## Plasma polar metabolites and lipids in pre- and postmenopausal women with and without depressive symptoms

Fasting blood plasma was taken from premenopausal and postmenopausal women. Depressive symptoms were scored with the Beck Depression Inventory, which splits each menopausal group into women with and without symptoms. Amino acids, nucleosides, acylcarnitines, phospholipids and oxidized fatty acids were measured by targeted liquid chromatography–tandem mass spectrometry, with thiols capped by N-ethylmaleimide during extraction. The study asks whether menopausal status changes how depression relates to circulating metabolism.

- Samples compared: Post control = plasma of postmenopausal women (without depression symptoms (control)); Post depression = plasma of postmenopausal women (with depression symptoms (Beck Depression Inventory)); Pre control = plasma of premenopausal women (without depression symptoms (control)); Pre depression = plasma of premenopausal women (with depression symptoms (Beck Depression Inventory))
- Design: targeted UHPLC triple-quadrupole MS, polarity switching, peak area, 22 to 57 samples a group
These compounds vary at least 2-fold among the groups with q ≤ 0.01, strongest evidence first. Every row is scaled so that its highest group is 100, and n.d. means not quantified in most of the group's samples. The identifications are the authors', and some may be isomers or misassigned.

Guanosine: Post control = 99, Post depression = 39, Pre control = 92, Pre depression = 100; Adenosine: Post control = 88, Post depression = 43, Pre control = 100, Pre depression = 98; Dimethylglycine: Post control = 56, Post depression = 100, Pre control = 27, Pre depression = 37; Proline: Post control = 63, Post depression = 31, Pre control = 100, Pre depression = 88; SM 42:2;O2: Post control = 32, Post depression = 100, Pre control = 41, Pre depression = 14; Cystine: Post control = 60, Post depression = 100, Pre control = 32, Pre depression = 61; Cysteine: Post control = 75, Post depression = 100, Pre control = 33, Pre depression = 35; 8-HETE: Post control = 100, Post depression = 72, Pre control = 33, Pre depression = 67; AMP: Post control = 69, Post depression = 100, Pre control = 52, Pre depression = 42; Glutathione disulfide: Post control = 44, Post depression = 35, Pre control = 100, Pre depression = 36; 15-HETE: Post control = 100, Post depression = 94, Pre control = 40, Pre depression = 99; 5-HEPE: Post control = 64, Post depression = 100, Pre control = 36, Pre depression = 97.

Guanosine and adenosine are lower in postmenopausal women with depressive symptoms than in the other three groups, as is proline, while dimethylglycine, cysteine and cystine peak in that group. Glutathione disulfide is highest in premenopausal women without symptoms. The groups hold more samples than the number of women reported, so some samples are likely repeat measurements from the same women and the groups are less independent than their sizes suggest. Plasma nucleosides are sensitive to how blood is handled, and these observational groups may also differ in body weight and other factors besides mood.